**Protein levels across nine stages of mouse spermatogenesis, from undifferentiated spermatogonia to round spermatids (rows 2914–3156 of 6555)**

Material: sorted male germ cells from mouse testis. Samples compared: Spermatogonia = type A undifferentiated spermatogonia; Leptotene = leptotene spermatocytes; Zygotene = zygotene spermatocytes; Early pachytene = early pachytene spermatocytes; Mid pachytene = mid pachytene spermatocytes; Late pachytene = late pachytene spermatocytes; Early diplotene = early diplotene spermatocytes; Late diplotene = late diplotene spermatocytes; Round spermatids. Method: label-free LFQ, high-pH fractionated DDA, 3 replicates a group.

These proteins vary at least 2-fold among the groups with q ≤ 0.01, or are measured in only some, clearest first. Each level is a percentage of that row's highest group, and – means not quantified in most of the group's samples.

symbol	protein_name	Spermatogonia	Leptotene	Zygotene	Early pachytene	Mid pachytene	Late pachytene	Early diplotene	Late diplotene	Round spermatids
Patj	InaD-like protein	37	78	80	100	43	19	–	–	17
Nfu1	NFU1 iron-sulfur cluster scaffold homolog, mitochondrial	33	31	30	45	83	79	95	100	57
Ankib1	Ankyrin repeat and IBR domain-containing protein 1	13	42	100	66	29	42	18	24	22
Agbl4	Cytosolic carboxypeptidase 6	–	–	–	52	9	35	100	95	99
Ash2l	Set1/Ash2 histone methyltransferase complex subunit ASH2	100	97	76	44	40	24	31	31	48
Phf20l1	PHD finger protein 20-like protein 1	17	43	100	82	48	18	17	14	15
Fut8	Alpha-(1,6)-fucosyltransferase	21	37	100	76	45	39	37	35	43
Jmjd6	Bifunctional arginine demethylase and lysyl-hydroxylase JMJD6	100	57	34	39	40	34	27	25	39
Hmgcs1	Hydroxymethylglutaryl-CoA synthase, cytoplasmic	100	24	21	34	44	48	38	26	31
Eif2s3x	Eukaryotic translation initiation factor 2 subunit 3, X-linked	100	72	55	41	30	29	20	20	26
Mis18a	Protein Mis18-alpha	32	74	100	69	24	22	17	21	15
Eea1	Early endosome antigen 1	40	77	100	90	66	47	38	35	49
Dock7	Dedicator of cytokinesis protein 7	100	27	28	45	54	43	40	40	37
Zmym3	Zinc finger MYM-type protein 3	100	18	34	12	3	–	–	–	4
Uros	Uroporphyrinogen-III synthase	23	33	36	28	53	75	26	100	85
Vps37c	Vacuolar protein sorting-associated protein 37C	28	30	25	25	53	59	59	88	100
Rnf170	E3 ubiquitin-protein ligase RNF170	11	14	70	100	38	35	50	51	32
Tdrd3	Tudor domain-containing protein 3	30	31	28	46	73	95	100	92	78
C2cd5	C2 domain-containing protein 5	28	71	73	74	100	86	63	50	43
Sec22a	Vesicle-trafficking protein SEC22a	17	28	58	57	47	49	69	100	80
Erich6	Glutamate-rich protein 6	–	–	–	–	–	–	–	4	100
Mlycd	Malonyl-CoA decarboxylase, mitochondrial	17	48	55	58	54	86	87	100	74
Cdk9	Cyclin-dependent kinase 9	100	51	35	46	39	37	28	29	25
Cul4a	Cullin-4A	32	35	38	55	90	100	84	66	63
Dnaaf3	Dynein axonemal assembly factor 3	–	–	–	–	14	28	79	97	100
Nampt	Nicotinamide phosphoribosyltransferase	54	100	99	71	56	46	37	31	43
Padi3	Protein-arginine deiminase type-3	17	21	24	18	35	85	100	99	30
Acyp2	Acylphosphatase-2	13	13	12	15	23	21	36	80	100
Eif2d	Eukaryotic translation initiation factor 2D	100	36	31	28	38	29	19	21	23
Idh1	Isocitrate dehydrogenase [NADP] cytoplasmic	100	64	50	43	45	38	33	37	46
Stard5	StAR-related lipid transfer protein 5	100	67	71	43	13	18	11	–	12
Atg13	Autophagy-related protein 13	15	–	35	18	40	56	100	75	77
Jade1	Protein Jade-1	100	34	7	4	–	–	–	–	–
Magi3	Membrane-associated guanylate kinase, WW and PDZ domain-containing protein 3	34	100	95	48	30	30	29	19	35
Setdb1	Histone-lysine N-methyltransferase SETDB1	40	59	100	72	57	43	40	33	31
Api5	Apoptosis inhibitor 5	48	49	35	37	71	84	100	92	84
Ccdc157	Coiled-coil domain-containing protein 157	23	–	4	12	35	84	96	98	100
Vars1	Valine--tRNA ligase	98	100	64	59	55	44	37	35	44
Tyw5	tRNA wybutosine-synthesizing protein 5	23	34	36	50	62	77	100	91	88
Polr1a	DNA-directed RNA polymerase I subunit RPA1	100	82	88	77	79	65	48	27	17
Mapre2	Microtubule-associated protein RP/EB family member 2	73	100	47	38	9	–	–	–	–
Hprt1	Hypoxanthine-guanine phosphoribosyltransferase	52	76	100	78	67	50	28	27	40
Uqcrc1	Cytochrome b-c1 complex subunit 1, mitochondrial	31	48	60	65	76	72	86	100	82
Polr3f	DNA-directed RNA polymerase III subunit RPC6	63	100	81	66	46	36	26	25	36
Txlna	Alpha-taxilin	75	100	69	66	48	38	29	26	30
Rbpj	Recombining binding protein suppressor of hairless	50	100	69	40	46	15	8	5	12
Acox1	Peroxisomal acyl-coenzyme A oxidase 1	100	51	61	46	48	–	–	–	15
Cfap20	Cilia- and flagella-associated protein 20	12	15	16	17	51	22	74	93	100
Cda	Cytidine deaminase	100	5	–	–	–	–	–	–	–
Pbrm1	Protein polybromo-1	65	28	64	97	72	72	76	100	81
Faf1	FAS-associated factor 1	60	84	100	73	55	44	36	30	39
Ppp3r1	Calcineurin subunit B type 1	100	26	24	22	10	6	–	–	11
Isca1	Iron-sulfur cluster assembly 1 homolog, mitochondrial	32	16	19	36	65	97	100	90	51
Crbn	Protein cereblon	41	48	22	37	73	100	80	86	82
Lef1	Lymphoid enhancer-binding factor 1	–	8	–	8	20	65	74	100	37
Ppid	Peptidyl-prolyl cis-trans isomerase D	47	32	31	33	54	64	69	65	100
Npc2	NPC intracellular cholesterol transporter 2	100	61	37	39	28	26	23	23	31
Map4	Microtubule-associated protein 4	100	57	50	37	33	34	37	49	84
Kntc1	Kinetochore-associated protein 1	34	40	56	47	80	100	92	95	77
Bet1l	BET1-like protein	31	–	7	18	59	36	17	64	100
Ostf1	Osteoclast-stimulating factor 1	65	100	46	26	38	25	22	21	24
Unk	RING finger protein unkempt homolog	100	88	18	23	13	16	–	–	6
Mvd	Diphosphomevalonate decarboxylase	98	100	59	53	34	34	33	30	41
Ulk3	Serine/threonine-protein kinase ULK3	32	100	30	13	17	12	10	15	7
G3bp1	Ras GTPase-activating protein-binding protein 1	96	36	35	66	100	76	81	49	49
Wapl	Wings apart-like protein homolog	100	73	55	48	32	34	42	53	60
Pum1	Pumilio homolog 1	48	51	29	56	98	100	81	72	57
Gnl3l	Guanine nucleotide-binding protein-like 3-like protein	100	14	33	13	6	–	–	–	–
Dido1	Death-inducer obliterator 1	36	35	44	63	80	90	91	100	85
Ubl5	Ubiquitin-like protein 5	43	33	21	47	100	84	61	39	40
Cox15	Heme A synthase COX15	30	12	55	100	79	67	54	47	35
Asb6	Ankyrin repeat and SOCS box protein 6	35	39	17	23	61	69	64	100	87
Bcr	Breakpoint cluster region protein	100	16	16	16	22	21	24	29	22
Zng1	Zinc-regulated GTPase metalloprotein activator 1	24	47	100	88	93	83	93	91	88
Nav1	Neuron navigator 1	100	–	1	–	–	–	–	59	–
Tuba8	Tubulin alpha-8 chain	–	5	9	8	–	–	–	5	100
Phax	Phosphorylated adapter RNA export protein	100	54	32	36	52	41	31	14	24
Smarcc1	SWI/SNF complex subunit SMARCC1	100	34	36	66	74	75	65	70	65
Polg	DNA polymerase subunit gamma-1	100	27	58	62	26	14	21	15	19
Arpp19	cAMP-regulated phosphoprotein 19	61	100	54	47	51	38	38	24	29
Axdnd1	Axonemal dynein light chain domain-containing protein 1	8	13	17	11	8	39	90	100	95
Ppp1r21	Protein phosphatase 1 regulatory subunit 21	100	93	86	52	32	17	9	17	12
Sorbs3	Vinexin	100	16	13	25	12	–	11	16	36
Msh3	DNA mismatch repair protein Msh3	90	81	19	19	62	97	95	100	77
Blmh	Bleomycin hydrolase	100	40	35	31	37	33	32	26	33
Acy1	Aminoacylase-1	100	67	54	35	26	17	13	12	18
Grwd1	Glutamate-rich WD repeat-containing protein 1	93	100	76	60	58	47	36	30	38
Eml1	Echinoderm microtubule-associated protein-like 1	100	12	4	–	3	–	–	4	–
Oplah	5-oxoprolinase	66	100	58	49	39	31	28	27	75
Actr2	Actin-related protein 2	100	72	51	41	40	28	30	28	34
Gcsh	Glycine cleavage system H protein, mitochondrial	48	27	100	57	30	25	28	30	26
Abcb10	ATP-binding cassette sub-family B member 10, mitochondrial	68	9	100	62	11	–	–	10	8
Cdc123	Translation initiation factor eIF2 assembly protein	100	25	9	11	29	23	13	–	37
Rabl3	Rab-like protein 3	21	23	64	53	54	79	100	93	60
Fdft1	Squalene synthase	100	30	24	20	11	30	25	65	91
Psph	Phosphoserine phosphatase	77	100	59	49	31	23	44	28	47
Lpin3	Phosphatidate phosphatase LPIN3	87	100	46	37	12	12	6	49	22
Cdc37	Hsp90 co-chaperone Cdc37	100	58	36	28	33	46	49	65	76
Pcmt1	Protein-L-isoaspartate(D-aspartate) O-methyltransferase	29	32	39	53	62	73	74	85	100
Siva1	Apoptosis regulatory protein Siva	19	47	100	57	24	11	–	–	10
Stpg4	Protein STPG4	–	–	–	–	14	48	60	83	100
Gstm7	Glutathione S-transferase Mu 7	100	48	64	58	31	15	23	13	31
Tacc2	Transforming acidic coiled-coil-containing protein 2	100	32	15	8	–	–	–	–	–
Ppfibp2	Liprin-beta-2	100	2	<1	4	4	4	2	3	10
Atxn3	Ataxin-3	38	74	47	40	32	25	28	38	100
Rnf212b	E3 ubiquitin-protein ligase RNF212B	–	–	44	100	23	7	–	–	–
Lage3	EKC/KEOPS complex subunit Lage3	100	49	44	36	27	20	21	10	19
Sdhd	Succinate dehydrogenase [ubiquinone] cytochrome b small subunit, mitochondrial	17	27	77	100	49	48	40	73	65
Galk2	N-acetylgalactosamine kinase	96	15	13	29	78	100	85	68	53
Pfdn6	Prefoldin subunit 6	63	100	75	68	45	37	34	30	45
Cox6c	Cytochrome c oxidase subunit 6C	27	23	25	27	36	58	88	99	100
Sec23a	Protein transport protein Sec23A	33	44	48	51	78	94	81	100	88
Yju2	Splicing factor YJU2	83	75	100	63	44	52	32	33	13
Trmt10a	tRNA methyltransferase 10 homolog A	35	32	30	38	100	82	89	88	94
Ubfd1	Ubiquitin domain-containing protein UBFD1	100	64	49	43	34	29	18	15	30
Heatr5a	HEAT repeat-containing protein 5A	100	54	19	20	7	8	–	–	6
Angel1	Protein angel homolog 1	–	–	13	14	28	37	37	47	100
Cox17	Cytochrome c oxidase copper chaperone	27	22	43	56	73	100	97	95	55
Atl3	Atlastin-3	42	60	100	84	43	24	25	30	32
Gmeb2	Glucocorticoid modulatory element-binding protein 2	100	83	93	64	26	32	20	13	25
Myl6	Myosin light polypeptide 6	100	43	31	39	25	31	30	35	49
Ube2h	Ubiquitin-conjugating enzyme E2 H	82	27	21	19	28	36	42	43	100
Mtmr12	Myotubularin-related protein 12	100	91	71	71	30	17	12	10	52
Cfap91	Cilia- and flagella-associated protein 91	–	–	–	–	22	54	71	71	100
Cdk5	Cyclin-dependent kinase 5	65	100	82	58	37	28	32	22	29
Actr3	Actin-related protein 3	100	61	54	42	35	41	33	28	42
Ranbp10	Ran-binding protein 10	39	49	23	22	66	79	90	97	100
Tmem135	Transmembrane protein 135	53	100	71	64	16	16	11	11	13
Tmem115	Transmembrane protein 115	–	15	12	26	27	22	81	100	86
Cd63	CD63 antigen	62	100	87	38	–	8	–	29	32
Camk1d	Calcium/calmodulin-dependent protein kinase type 1D	100	13	2	–	–	–	–	–	–
Ncl	Nucleolin	86	94	100	78	51	43	39	36	46
Tmem35b	Transmembrane protein 35B	8	16	37	48	86	65	11	100	40
Ehbp1	EH domain-binding protein 1	30	46	40	32	69	95	99	100	94
Arhgap26	Rho GTPase-activating protein 26	100	41	59	18	5	–	–	–	–
Vdac1	Non-selective voltage-gated ion channel VDAC1	100	30	29	33	27	20	15	31	38
Seh1l	Nucleoporin SEH1	70	66	100	85	58	43	28	39	43
Tbc1d12	TBC1 domain family member 12	–	–	18	37	42	68	100	69	48
Slc25a28	Mitoferrin-2	15	–	51	57	74	87	73	100	45
Rab3d	Ras-related protein Rab-3D	48	66	100	51	16	13	12	–	13
Smc4	Structural maintenance of chromosomes protein 4	67	100	72	60	44	36	34	39	38
Surf4	Surfeit locus protein 4	42	29	68	77	88	75	59	100	98
Sco1	Protein SCO1 homolog, mitochondrial	40	79	100	93	23	21	35	58	39
Endog	Endonuclease G, mitochondrial	62	37	39	33	8	50	4	100	39
Rpusd2	Pseudouridylate synthase RPUSD2	52	100	70	49	21	15	11	11	14
Septin10	Septin-10	23	34	45	61	81	72	54	77	100
Gars1	Glycine--tRNA ligase	96	100	67	49	53	44	46	35	39
Mpp1	55 kDa erythrocyte membrane protein	100	26	7	3	–	–	–	–	–
Map3k15	Mitogen-activated protein kinase kinase kinase 15	100	1	2	<1	2	2	1	6	8
Rbmx	RNA-binding motif protein, X chromosome	96	85	60	100	–	18	42	7	9
Krt8	Keratin, type II cytoskeletal 8	100	–	6	–	–	6	–	86	–
Nmt1	Glycylpeptide N-tetradecanoyltransferase 1	38	41	31	31	49	63	81	74	100
Cmss1	Protein CMSS1	59	100	53	36	31	28	22	18	31
Tmtc3	Protein O-mannosyl-transferase TMTC3	94	99	100	66	20	10	5	8	9
Gm2a	Ganglioside GM2 activator	19	36	59	100	52	48	42	60	67
Emc2	ER membrane protein complex subunit 2	40	59	100	83	35	32	24	24	26
Kif11	Kinesin-like protein KIF11	67	100	76	57	57	53	50	58	33
Fgd1	FYVE, RhoGEF and PH domain-containing protein 1	100	2	5	3	–	–	–	–	–
Aga	N(4)-(beta-N-acetylglucosaminyl)-L-asparaginase	53	44	100	76	27	21	28	24	29
Fam50b	Protein FAM50B	–	10	10	4	28	27	42	43	100
Rnf220	E3 ubiquitin-protein ligase Rnf220	32	74	41	30	19	41	32	30	100
Nop58	Nucleolar protein 58	93	75	100	75	57	44	37	33	32
Sap130	Histone deacetylase complex subunit SAP130	100	53	51	52	45	40	34	22	30
Abcf3	ATP-binding cassette sub-family F member 3	54	70	36	42	78	85	89	93	100
Hsd17b10	3-hydroxyacyl-CoA dehydrogenase type-2	63	67	100	74	38	33	25	27	31
Trappc14	Trafficking protein particle complex subunit 14	–	–	4	4	52	100	60	52	43
Hoatz	Cilia- and flagella-associated protein HOATZ	–	–	–	–	10	31	74	90	100
Pepd	Xaa-Pro dipeptidase	68	100	75	46	50	41	22	26	31
Fnbp1	Formin-binding protein 1	100	5	–	5	–	–	–	5	5
Arhgap12	Rho GTPase-activating protein 12	30	100	52	28	7	2	–	–	10
Orc6	Origin recognition complex subunit 6	46	58	30	15	25	42	77	87	100
Prr12	Proline-rich protein 12	100	7	14	3	18	5	14	5	2
Dctd	Deoxycytidylate deaminase	100	8	4	–	–	–	–	–	5
Tsen2	tRNA-splicing endonuclease subunit Sen2	65	100	48	37	27	10	15	10	16
Atp1b1	Sodium/potassium-transporting ATPase subunit beta-1	100	59	24	19	5	5	–	6	4
Stard3	StAR-related lipid transfer protein 3	100	48	46	36	15	–	11	–	22
Pex39	Peroxisomal biogenesis factor 39	100	8	–	–	8	20	33	33	20
Arhgap32	Rho GTPase-activating protein 32	100	68	31	28	16	19	17	22	36
Usp40	Ubiquitin carboxyl-terminal hydrolase 40	28	49	75	59	88	100	81	81	70
Lamtor5	Ragulator complex protein LAMTOR5	46	51	100	68	43	44	30	34	27
Tmem260	Protein O-mannosyl-transferase TMEM260	35	2	13	25	48	57	100	89	79
Prss50	Probable threonine protease PRSS50	–	23	94	100	88	60	37	41	30
Dclk2	Serine/threonine-protein kinase DCLK2	100	14	5	3	–	–	–	–	–
Smarcal1	SWI/SNF-related matrix-associated actin-dependent regulator of chromatin subfamily A-like protein 1	100	32	13	16	18	18	23	18	13
Arhgef5	Rho guanine nucleotide exchange factor 5	100	–	1	3	–	–	–	–	–
Naa50	N-alpha-acetyltransferase 50	75	100	71	60	42	38	40	34	40
H4c1	Histone H4	34	62	100	67	41	42	42	52	42
Eml3	Echinoderm microtubule-associated protein-like 3	85	98	100	84	53	47	32	20	18
Kif15	Kinesin-like protein KIF15	37	91	62	39	99	100	97	95	67
Tfb1m	Dimethyladenosine transferase 1, mitochondrial	19	29	100	81	33	33	33	30	43
Pramel1	Preferentially expressed antigen in melanoma-like protein 1	95	49	90	100	79	57	38	27	36
Knop1	Lysine-rich nucleolar protein 1	100	46	15	16	21	27	29	25	49
Twf1	Twinfilin-1	78	100	76	59	47	37	33	31	35
Arglu1	Arginine and glutamate-rich protein 1	37	28	34	39	62	100	85	62	96
Hmgb4	High mobility group protein B4	–	–	5	12	–	–	–	–	100
Tspyl5	Testis-specific Y-encoded-like protein 5	18	13	31	8	41	43	100	72	71
Coro1b	Coronin-1B	59	38	32	38	63	81	86	82	100
Nf1	Neurofibromin	33	89	91	100	91	83	67	65	74
Nr3c1	Glucocorticoid receptor	100	69	29	14	12	16	26	18	12
Dnajc10	DnaJ homolog subfamily C member 10	70	29	70	76	79	87	87	90	100
Nck2	Cytoplasmic protein NCK2	100	13	7	17	15	19	49	40	45
Pef1	Peflin	24	29	31	35	44	50	52	100	74
Eif3j1/Eif3j2	Eukaryotic translation initiation factor 3 subunit J-A	88	100	75	59	42	37	30	37	42
Ubxn7	UBX domain-containing protein 7	32	94	100	71	42	30	30	28	46
Tsen15	tRNA-splicing endonuclease subunit Sen15	61	33	100	86	42	19	16	–	–
Pitpnm1	Membrane-associated phosphatidylinositol transfer protein 1	100	39	65	49	38	16	17	11	14
Use1	Vesicle transport protein USE1	32	40	46	49	64	82	81	100	84
Pacsin3	Protein kinase C and casein kinase II substrate protein 3	18	95	100	65	7	–	–	–	–
Phb2	Prohibitin-2	97	77	100	81	40	26	36	35	33
Actr5	Actin-related protein 5	30	27	29	45	97	80	92	100	75
Wasf2	Actin-binding protein WASF2	100	71	32	24	11	–	16	–	10
Ap2m1	AP-2 complex subunit mu	63	97	100	83	66	45	31	34	42
Pfn1	Profilin-1	100	56	45	28	57	63	72	79	76
Coro7	Coronin-7	100	61	59	38	38	33	19	17	39
Abhd10	Palmitoyl-protein thioesterase ABHD10, mitochondrial	45	33	76	100	77	70	90	82	74
Taf5l	TAF5-like RNA polymerase II p300/CBP-associated factor-associated factor 65 kDa subunit 5L	100	37	41	34	22	24	19	25	29
Zan	Zonadhesin	–	–	–	–	–	7	11	13	100
Abhd16a	Phosphatidylserine lipase ABHD16A	29	35	74	82	92	94	83	100	97
Smad1	Mothers against decapentaplegic homolog 1	100	4	–	–	7	28	68	31	–
Reps1	RalBP1-associated Eps domain-containing protein 1	65	100	80	68	42	33	31	30	48
Atg3	Ubiquitin-like-conjugating enzyme ATG3	33	36	32	27	55	58	77	100	89
Inpp5d	Phosphatidylinositol 3,4,5-trisphosphate 5-phosphatase 1	100	–	10	15	26	49	41	74	78
Amfr	E3 ubiquitin-protein ligase AMFR	13	51	51	81	88	100	76	71	45
Rpp40	Ribonuclease P protein subunit p40	85	100	68	66	31	17	14	17	22
Rab5b	Ras-related protein Rab-5B	24	56	100	78	33	32	29	40	40
Map4k2	Mitogen-activated protein kinase kinase kinase kinase 2	100	100	57	39	11	26	10	19	3
Ifi30	Gamma-interferon-inducible lysosomal thiol reductase	35	35	100	59	32	24	15	17	21
Fbl	rRNA 2'-O-methyltransferase fibrillarin	100	82	95	82	58	42	44	41	37
Rad17	Cell cycle checkpoint protein RAD17	46	66	100	85	54	43	29	24	43
Znf219	Zinc finger protein 219	100	19	10	3	–	–	–	–	–
Gphn	Gephyrin	51	100	71	44	40	35	30	27	32
Shprh	E3 ubiquitin-protein ligase SHPRH	28	100	87	91	95	92	68	39	43
Pnpla6	Patatin-like phospholipase domain-containing protein 6	98	63	100	84	56	29	18	15	22
Hmgcr	3-hydroxy-3-methylglutaryl-coenzyme A reductase	100	9	31	21	16	20	35	44	35
Abcg2	Broad substrate specificity ATP-binding cassette transporter ABCG2	30	44	100	71	13	–	–	–	16
Hnrnpl	Heterogeneous nuclear ribonucleoprotein L	40	41	37	40	68	79	88	100	80
Sec11a	Signal peptidase complex catalytic subunit SEC11A	30	35	52	71	79	81	100	99	76
Gtpbp8	GTP-binding protein 8	19	41	100	76	38	41	55	49	31
Tmem128	Transmembrane protein 128	7	24	22	26	30	48	62	100	94
Arih1	E3 ubiquitin-protein ligase ARIH1	100	83	55	58	71	35	25	31	86
Vrk2	Serine/threonine-protein kinase VRK2	24	44	34	38	37	46	67	100	69
Uba2	SUMO-activating enzyme subunit 2	33	55	38	38	75	100	89	81	95
Lrrc47	Leucine-rich repeat-containing protein 47	100	70	56	43	35	37	39	39	33